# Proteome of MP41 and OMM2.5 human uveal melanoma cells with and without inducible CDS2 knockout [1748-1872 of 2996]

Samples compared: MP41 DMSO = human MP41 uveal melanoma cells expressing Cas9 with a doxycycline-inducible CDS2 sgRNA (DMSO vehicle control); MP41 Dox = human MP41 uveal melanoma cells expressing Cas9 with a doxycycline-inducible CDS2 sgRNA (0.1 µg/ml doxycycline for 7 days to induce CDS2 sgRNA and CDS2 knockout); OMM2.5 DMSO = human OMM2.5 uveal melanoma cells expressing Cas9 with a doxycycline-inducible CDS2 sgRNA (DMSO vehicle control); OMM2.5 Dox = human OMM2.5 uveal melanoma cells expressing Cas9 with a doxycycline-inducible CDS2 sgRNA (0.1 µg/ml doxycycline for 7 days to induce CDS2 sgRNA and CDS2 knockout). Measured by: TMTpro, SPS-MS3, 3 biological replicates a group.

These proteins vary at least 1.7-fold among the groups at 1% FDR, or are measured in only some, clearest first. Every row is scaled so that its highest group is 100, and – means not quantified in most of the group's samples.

Oxidized purine nucleoside triphosphate hydrolase (NUDT1): MP41 DMSO = 100, MP41 Dox = 85, OMM2.5 DMSO = 67, OMM2.5 Dox = 41; Transcriptional repressor p66-alpha (GATAD2A): MP41 DMSO = 100, MP41 Dox = 92, OMM2.5 DMSO = 68, OMM2.5 Dox = 47; Splicing factor ESS-2 homolog (ESS2): MP41 DMSO = 100, MP41 Dox = 96, OMM2.5 DMSO = 65, OMM2.5 Dox = 49; NEDD4-like E3 ubiquitin-protein ligase WWP1 (WWP1): MP41 DMSO = 36, MP41 Dox = 39, OMM2.5 DMSO = 100, OMM2.5 Dox = 74; Adenylate cyclase type 6 (ADCY6): MP41 DMSO = 95, MP41 Dox = 100, OMM2.5 DMSO = 47, OMM2.5 Dox = 50; SAM and SH3 domain-containing protein 1 (SASH1): MP41 DMSO = 100, MP41 Dox = 99, OMM2.5 DMSO = 55, OMM2.5 Dox = 46; NADPH--cytochrome P450 reductase (POR): MP41 DMSO = 34, MP41 Dox = 36, OMM2.5 DMSO = 64, OMM2.5 Dox = 100; Peptidyl-prolyl cis-trans isomerase E (PPIE): MP41 DMSO = 100, MP41 Dox = 91, OMM2.5 DMSO = 57, OMM2.5 Dox = 47; Breast cancer type 1 susceptibility protein (BRCA1): MP41 DMSO = 86, MP41 Dox = 80, OMM2.5 DMSO = 100, OMM2.5 Dox = 39; Ras-related protein Rab-7L1 (RAB29): MP41 DMSO = 36, MP41 Dox = 42, OMM2.5 DMSO = 80, OMM2.5 Dox = 100; PDZ and LIM domain protein 2 (PDLIM2): MP41 DMSO = 37, MP41 Dox = 48, OMM2.5 DMSO = 100, OMM2.5 Dox = 96; Ubiquitin-conjugating enzyme E2 K (UBE2K): MP41 DMSO = 51, MP41 Dox = 48, OMM2.5 DMSO = 100, OMM2.5 Dox = 81; Intraflagellar transport protein 80 homolog (IFT80): MP41 DMSO = 45, MP41 Dox = 51, OMM2.5 DMSO = 95, OMM2.5 Dox = 100; ATP-dependent DNA helicase DDX31 (DDX31): MP41 DMSO = 45, MP41 Dox = 47, OMM2.5 DMSO = 75, OMM2.5 Dox = 100; Cullin-5 (CUL5): MP41 DMSO = 47, MP41 Dox = 50, OMM2.5 DMSO = 88, OMM2.5 Dox = 100; Ankyrin repeat domain-containing protein SOWAHC (SOWAHC): MP41 DMSO = 100, MP41 Dox = 97, OMM2.5 DMSO = 47, OMM2.5 Dox = 47; cAMP-dependent protein kinase type II-beta regulatory subunit (PRKAR2B): MP41 DMSO = 100, MP41 Dox = 100, OMM2.5 DMSO = 48, OMM2.5 Dox = 52; Exostosin-2 (EXT2): MP41 DMSO = 93, MP41 Dox = 100, OMM2.5 DMSO = 50, OMM2.5 Dox = 54; Leucine-rich repeat-containing protein 39 (LRRC39): MP41 DMSO = 87, MP41 Dox = 100, OMM2.5 DMSO = 41, OMM2.5 Dox = 55; DNA-directed RNA polymerase, mitochondrial (POLRMT): MP41 DMSO = 53, MP41 Dox = 46, OMM2.5 DMSO = 100, OMM2.5 Dox = 84.
Phosphomannomutase 2 (PMM2): MP41 DMSO = 50, MP41 Dox = 51, OMM2.5 DMSO = 79, OMM2.5 Dox = 100; Coiled-coil domain-containing protein 90B, mitochondrial (CCDC90B): MP41 DMSO = 41, MP41 Dox = 49, OMM2.5 DMSO = 66, OMM2.5 Dox = 100; Calumenin (CALU): MP41 DMSO = 95, MP41 Dox = 100, OMM2.5 DMSO = 47, OMM2.5 Dox = 82; Mothers against decapentaplegic homolog 5 (SMAD5): MP41 DMSO = 100, MP41 Dox = 81, OMM2.5 DMSO = 54, OMM2.5 Dox = 47; Nucleolar protein 6 (NOL6): MP41 DMSO = 49, MP41 Dox = 54, OMM2.5 DMSO = 79, OMM2.5 Dox = 100; Serine/threonine-protein phosphatase 2A regulatory subunit B'' subunit alpha (PPP2R3A): MP41 DMSO = 100, MP41 Dox = 82, OMM2.5 DMSO = 56, OMM2.5 Dox = 48; Transmembrane protein 223 (TMEM223): MP41 DMSO = 92, MP41 Dox = 100, OMM2.5 DMSO = 43, OMM2.5 Dox = 41; Presenilin-1 (PSEN1): MP41 DMSO = 50, MP41 Dox = 55, OMM2.5 DMSO = 85, OMM2.5 Dox = 100; CUGBP Elav-like family member 2 (CELF2): MP41 DMSO = 100, MP41 Dox = 74, OMM2.5 DMSO = 42, OMM2.5 Dox = 44; Zinc finger protein 512B (ZNF512B): MP41 DMSO = 95, MP41 Dox = 100, OMM2.5 DMSO = 51, OMM2.5 Dox = 50; Kinesin-like protein KIF3C (KIF3C): MP41 DMSO = 49, MP41 Dox = 50, OMM2.5 DMSO = 87, OMM2.5 Dox = 100; Acyl-coenzyme A diphosphatase NUDT19 (NUDT19): MP41 DMSO = 86, MP41 Dox = 100, OMM2.5 DMSO = 50, OMM2.5 Dox = 77; PHD and RING finger domain-containing protein 1 (PHRF1): MP41 DMSO = 97, MP41 Dox = 100, OMM2.5 DMSO = 50, OMM2.5 Dox = 54; Ketosamine-3-kinase (FN3KRP): MP41 DMSO = 43, MP41 Dox = 44, OMM2.5 DMSO = 92, OMM2.5 Dox = 100; DNA replication complex GINS protein PSF1 (GINS1): MP41 DMSO = 95, MP41 Dox = 80, OMM2.5 DMSO = 100, OMM2.5 Dox = 40; Ferrochelatase, mitochondrial (FECH): MP41 DMSO = 49, MP41 Dox = 54, OMM2.5 DMSO = 77, OMM2.5 Dox = 100; Nonsense-mediated mRNA decay factor SMG5 (SMG5): MP41 DMSO = 43, MP41 Dox = 40, OMM2.5 DMSO = 100, OMM2.5 Dox = 65; AP-1 complex subunit sigma-1A (AP1S1): MP41 DMSO = 47, MP41 Dox = 45, OMM2.5 DMSO = 100, OMM2.5 Dox = 93; Sentrin-specific protease 1 (SENP1): MP41 DMSO = 95, MP41 Dox = 100, OMM2.5 DMSO = 49, OMM2.5 Dox = 46; WD repeat domain phosphoinositide-interacting protein 2 (WIPI2): MP41 DMSO = 44, MP41 Dox = 45, OMM2.5 DMSO = 96, OMM2.5 Dox = 100.
3-keto-steroid reductase/17-beta-hydroxysteroid dehydrogenase 7 (HSD17B7): MP41 DMSO = 44, MP41 Dox = 55, OMM2.5 DMSO = 64, OMM2.5 Dox = 100; Nucleolar protein 12 (NOL12): MP41 DMSO = 99, MP41 Dox = 100, OMM2.5 DMSO = 50, OMM2.5 Dox = 53; Leukocyte receptor cluster member 9 (LENG9): MP41 DMSO = 46, MP41 Dox = 55, OMM2.5 DMSO = 90, OMM2.5 Dox = 100; Rho guanine nucleotide exchange factor 10 (ARHGEF10): MP41 DMSO = 99, MP41 Dox = 100, OMM2.5 DMSO = 51, OMM2.5 Dox = 50; Protein ABHD13 (ABHD13): MP41 DMSO = 50, MP41 Dox = 46, OMM2.5 DMSO = 100, OMM2.5 Dox = 95; tRNA (uracil-5-)-methyltransferase homolog B (TRMT2B): MP41 DMSO = 55, MP41 Dox = 39, OMM2.5 DMSO = 93, OMM2.5 Dox = 100; CCR4-NOT transcription complex subunit 7 (CNOT7): MP41 DMSO = 100, MP41 Dox = 87, OMM2.5 DMSO = 55, OMM2.5 Dox = 49; Translation initiation factor eIF2B subunit delta (EIF2B4): MP41 DMSO = 100, MP41 Dox = 98, OMM2.5 DMSO = 51, OMM2.5 Dox = 47; Sulfate transporter (SLC26A2): MP41 DMSO = 53, MP41 Dox = 40, OMM2.5 DMSO = 100, OMM2.5 Dox = 61; Clusterin-associated protein 1 (CLUAP1): MP41 DMSO = 47, MP41 Dox = 46, OMM2.5 DMSO = 96, OMM2.5 Dox = 100; STE20-like serine/threonine-protein kinase (SLK): MP41 DMSO = 100, MP41 Dox = 88, OMM2.5 DMSO = 61, OMM2.5 Dox = 51; DIS3-like exonuclease 1 (DIS3L): MP41 DMSO = 97, MP41 Dox = 100, OMM2.5 DMSO = 78, OMM2.5 Dox = 47; Stearoyl-CoA desaturase (SCD): MP41 DMSO = 55, MP41 Dox = 92, OMM2.5 DMSO = 38, OMM2.5 Dox = 100; Pantothenate kinase 1 (PANK1): MP41 DMSO = 53, MP41 Dox = 51, OMM2.5 DMSO = 100, OMM2.5 Dox = 92; Solute carrier family 53 member 1 (XPR1): MP41 DMSO = 50, MP41 Dox = 48, OMM2.5 DMSO = 100, OMM2.5 Dox = 90; HLA class I histocompatibility antigen, C alpha chain (HLA-C): MP41 DMSO = 46, MP41 Dox = 45, OMM2.5 DMSO = 95, OMM2.5 Dox = 100; Excitatory amino acid transporter 3 (SLC1A1): MP41 DMSO = 43, MP41 Dox = 40, OMM2.5 DMSO = 100, OMM2.5 Dox = 85; Renin receptor (ATP6AP2): MP41 DMSO = 100, MP41 Dox = 96, OMM2.5 DMSO = 37, OMM2.5 Dox = 53; UBX domain-containing protein 8 (UBXN8): MP41 DMSO = 100, MP41 Dox = 87, OMM2.5 DMSO = 41, OMM2.5 Dox = 41; Ubiquitin-conjugating enzyme E2 variant 3 (UEVLD): MP41 DMSO = 100, MP41 Dox = 96, OMM2.5 DMSO = 56, OMM2.5 Dox = 48.
Attractin (ATRN): MP41 DMSO = 99, MP41 Dox = 100, OMM2.5 DMSO = 53, OMM2.5 Dox = 49; Signal transducer and activator of transcription 3 (STAT3): MP41 DMSO = 99, MP41 Dox = 100, OMM2.5 DMSO = 54, OMM2.5 Dox = 51; F-box/LRR-repeat protein 18 (FBXL18): MP41 DMSO = 45, MP41 Dox = 51, OMM2.5 DMSO = 89, OMM2.5 Dox = 100; Septin-5 (SEPTIN5): MP41 DMSO = 47, MP41 Dox = 46, OMM2.5 DMSO = 100, OMM2.5 Dox = 99; 5'-nucleotidase domain-containing protein 2 (NT5DC2): MP41 DMSO = 40, MP41 Dox = 50, OMM2.5 DMSO = 100, OMM2.5 Dox = 80; Syndecan-3 (SDC3): MP41 DMSO = 100, MP41 Dox = 97, OMM2.5 DMSO = 36, OMM2.5 Dox = 37; Protein SCO2 homolog, mitochondrial (SCO2): MP41 DMSO = 49, MP41 Dox = 48, OMM2.5 DMSO = 75, OMM2.5 Dox = 100; Nuclear factor 1 X-type (NFIX): MP41 DMSO = 47, MP41 Dox = 51, OMM2.5 DMSO = 100, OMM2.5 Dox = 80; Peptidyl-prolyl cis-trans isomerase FKBP8 (FKBP8): MP41 DMSO = 100, MP41 Dox = 91, OMM2.5 DMSO = 84, OMM2.5 Dox = 48; Chromodomain-helicase-DNA-binding protein 7 (CHD7): MP41 DMSO = 100, MP41 Dox = 86, OMM2.5 DMSO = 61, OMM2.5 Dox = 44; Liprin-alpha-1 (PPFIA1): MP41 DMSO = 98, MP41 Dox = 100, OMM2.5 DMSO = 49, OMM2.5 Dox = 47; Nonsense-mediated mRNA decay factor SMG7 (SMG7): MP41 DMSO = 54, MP41 Dox = 48, OMM2.5 DMSO = 100, OMM2.5 Dox = 81; DENN domain-containing protein 2B (DENND2B): MP41 DMSO = 44, MP41 Dox = 41, OMM2.5 DMSO = 100, OMM2.5 Dox = 77; Uncharacterized protein C11orf98 (C11orf98): MP41 DMSO = 100, MP41 Dox = 94, OMM2.5 DMSO = 52, OMM2.5 Dox = 65; G patch domain-containing protein 2-like (GPATCH2L): MP41 DMSO = 77, MP41 Dox = 27, OMM2.5 DMSO = 100, OMM2.5 Dox = 84; Dihydropyrimidinase-related protein 4 (DPYSL4): MP41 DMSO = 100, MP41 Dox = 100, OMM2.5 DMSO = 70, OMM2.5 Dox = 52; 4-trimethylaminobutyraldehyde dehydrogenase (ALDH9A1): MP41 DMSO = 41, MP41 Dox = 45, OMM2.5 DMSO = 85, OMM2.5 Dox = 100; Pyridoxal-dependent decarboxylase domain-containing protein 1 (PDXDC1): MP41 DMSO = 83, MP41 Dox = 100, OMM2.5 DMSO = 47, OMM2.5 Dox = 63; Outer mitochondrial transmembrane helix translocase (ATAD1): MP41 DMSO = 94, MP41 Dox = 61, OMM2.5 DMSO = 100, OMM2.5 Dox = 47; Centrosome-associated protein ALMS1 (ALMS1): MP41 DMSO = 100, MP41 Dox = 99, OMM2.5 DMSO = 57, OMM2.5 Dox = 50.
DNA excision repair protein ERCC-6-like (ERCC6L): MP41 DMSO = 100, MP41 Dox = 82, OMM2.5 DMSO = 76, OMM2.5 Dox = 43; Ubiquitin-protein ligase E3C (UBE3C): MP41 DMSO = 53, MP41 Dox = 50, OMM2.5 DMSO = 100, OMM2.5 Dox = 88; E3 ubiquitin-protein ligase TRIM56 (TRIM56): MP41 DMSO = 49, MP41 Dox = 52, OMM2.5 DMSO = 100, OMM2.5 Dox = 94; Centromere protein O (CENPO): MP41 DMSO = 100, MP41 Dox = 97, OMM2.5 DMSO = 79, OMM2.5 Dox = 34; Succinate dehydrogenase assembly factor 4, mitochondrial (SDHAF4): MP41 DMSO = 48, MP41 Dox = 42, OMM2.5 DMSO = 88, OMM2.5 Dox = 100; N-acetyltransferase ESCO1 (ESCO1): MP41 DMSO = 47, MP41 Dox = 50, OMM2.5 DMSO = 100, OMM2.5 Dox = 89; MAGUK p55 subfamily member 2 (MPP2): MP41 DMSO = 39, MP41 Dox = 43, OMM2.5 DMSO = 100, OMM2.5 Dox = 79; Ubiquitin-like protein 3 (UBL3): MP41 DMSO = 39, MP41 Dox = 43, OMM2.5 DMSO = 100, OMM2.5 Dox = 77; Centrosomal protein of 170 kDa (CEP170): MP41 DMSO = 52, MP41 Dox = 51, OMM2.5 DMSO = 100, OMM2.5 Dox = 86; ADP-ribosylation factor-binding protein GGA2 (GGA2): MP41 DMSO = 93, MP41 Dox = 100, OMM2.5 DMSO = 55, OMM2.5 Dox = 47; Septin-11 (SEPTIN11): MP41 DMSO = 98, MP41 Dox = 100, OMM2.5 DMSO = 45, OMM2.5 Dox = 45; Probable ATP-dependent RNA helicase DDX10 (DDX10): MP41 DMSO = 48, MP41 Dox = 50, OMM2.5 DMSO = 100, OMM2.5 Dox = 98; Zinc finger BED domain-containing protein 4 (ZBED4): MP41 DMSO = 100, MP41 Dox = 88, OMM2.5 DMSO = 61, OMM2.5 Dox = 45; Circadian locomoter output cycles protein kaput (CLOCK): MP41 DMSO = 100, MP41 Dox = 96, OMM2.5 DMSO = 55, OMM2.5 Dox = 51; Vacuolar protein sorting-associated protein 37A (VPS37A): MP41 DMSO = 100, MP41 Dox = 99, OMM2.5 DMSO = 52, OMM2.5 Dox = 46; Zinc finger protein 787 (ZNF787): MP41 DMSO = 100, MP41 Dox = 90, OMM2.5 DMSO = 45, OMM2.5 Dox = 45; WD repeat-containing protein 75 (WDR75): MP41 DMSO = 49, MP41 Dox = 50, OMM2.5 DMSO = 99, OMM2.5 Dox = 100; Proline-rich protein 11 (PRR11): MP41 DMSO = 53, MP41 Dox = 51, OMM2.5 DMSO = 100, OMM2.5 Dox = 32; Glucose-fructose oxidoreductase domain-containing protein 1 (GFOD1): MP41 DMSO = 85, MP41 Dox = 100, OMM2.5 DMSO = 64, OMM2.5 Dox = 34; Exportin-2 (CSE1L): MP41 DMSO = 100, MP41 Dox = 92, OMM2.5 DMSO = 64, OMM2.5 Dox = 51.
mRNA-capping enzyme (RNGTT): MP41 DMSO = 100, MP41 Dox = 95, OMM2.5 DMSO = 47, OMM2.5 Dox = 52; EH domain-binding protein 1-like protein 1 (EHBP1L1): MP41 DMSO = 100, MP41 Dox = 89, OMM2.5 DMSO = 80, OMM2.5 Dox = 50; Cholinesterase (BCHE): MP41 DMSO = 100, MP41 Dox = 72, OMM2.5 DMSO = 61, OMM2.5 Dox = 38; Glutamine and serine-rich protein 1 (QSER1): MP41 DMSO = 100, MP41 Dox = 78, OMM2.5 DMSO = 60, OMM2.5 Dox = 48; Sodium-dependent neutral amino acid transporter B(0)AT2 (SLC6A15): MP41 DMSO = 45, MP41 Dox = 42, OMM2.5 DMSO = 85, OMM2.5 Dox = 100; TNF receptor-associated factor 4 (TRAF4): MP41 DMSO = 94, MP41 Dox = 100, OMM2.5 DMSO = 60, OMM2.5 Dox = 43; V-type proton ATPase catalytic subunit A (ATP6V1A): MP41 DMSO = 97, MP41 Dox = 100, OMM2.5 DMSO = 49, OMM2.5 Dox = 53; Target of EGR1 protein 1 (TOE1): MP41 DMSO = 95, MP41 Dox = 100, OMM2.5 DMSO = 56, OMM2.5 Dox = 49; E3 ubiquitin-protein ligase RING2 (RNF2): MP41 DMSO = 58, MP41 Dox = 49, OMM2.5 DMSO = 100, OMM2.5 Dox = 86; Farnesyl pyrophosphate synthase (FDPS): MP41 DMSO = 61, MP41 Dox = 100, OMM2.5 DMSO = 37, OMM2.5 Dox = 100; Cytohesin-3 (CYTH3): MP41 DMSO = 100, MP41 Dox = 69, OMM2.5 DMSO = 76, OMM2.5 Dox = 40; Double-strand break repair protein MRE11 (MRE11): MP41 DMSO = 51, MP41 Dox = 49, OMM2.5 DMSO = 100, OMM2.5 Dox = 86; GPALPP motifs-containing protein 1 (GPALPP1): MP41 DMSO = 88, MP41 Dox = 100, OMM2.5 DMSO = 46, OMM2.5 Dox = 61; Endothelin receptor type B (EDNRB): MP41 DMSO = 100, MP41 Dox = 92, OMM2.5 DMSO = 49, OMM2.5 Dox = 39; Protein bicaudal D homolog 2 (BICD2): MP41 DMSO = 100, MP41 Dox = 96, OMM2.5 DMSO = 54, OMM2.5 Dox = 43; Nucleobindin-2 (NUCB2): MP41 DMSO = 100, MP41 Dox = 99, OMM2.5 DMSO = 45, OMM2.5 Dox = 55; Abnormal spindle-like microcephaly-associated protein (ASPM): MP41 DMSO = 93, MP41 Dox = 77, OMM2.5 DMSO = 100, OMM2.5 Dox = 35; G-protein coupled receptor family C group 5 member B (GPRC5B): MP41 DMSO = 49, MP41 Dox = 53, OMM2.5 DMSO = 100, OMM2.5 Dox = 51; Adenylosuccinate synthetase isozyme 1 (ADSS1): MP41 DMSO = 39, MP41 Dox = 53, OMM2.5 DMSO = 69, OMM2.5 Dox = 100; ATP synthase mitochondrial F1 complex assembly factor 1 (ATPAF1): MP41 DMSO = 100, MP41 Dox = 94, OMM2.5 DMSO = 47, OMM2.5 Dox = 48.
Regulator of telomere elongation helicase 1 (RTEL1): MP41 DMSO = 100, MP41 Dox = 93, OMM2.5 DMSO = 58, OMM2.5 Dox = 39; DnaJ homolog subfamily C member 17 (DNAJC17): MP41 DMSO = 100, MP41 Dox = 96, OMM2.5 DMSO = 50, OMM2.5 Dox = 47; Inositol-tetrakisphosphate 1-kinase (ITPK1): MP41 DMSO = 100, MP41 Dox = 89, OMM2.5 DMSO = 67, OMM2.5 Dox = 51; Glutamate-rich protein 1 (ERICH1): MP41 DMSO = 100, MP41 Dox = 100, OMM2.5 DMSO = 49, OMM2.5 Dox = 60; Stromal membrane-associated protein 1 (SMAP1): MP41 DMSO = 100, MP41 Dox = 90, OMM2.5 DMSO = 52, OMM2.5 Dox = 49.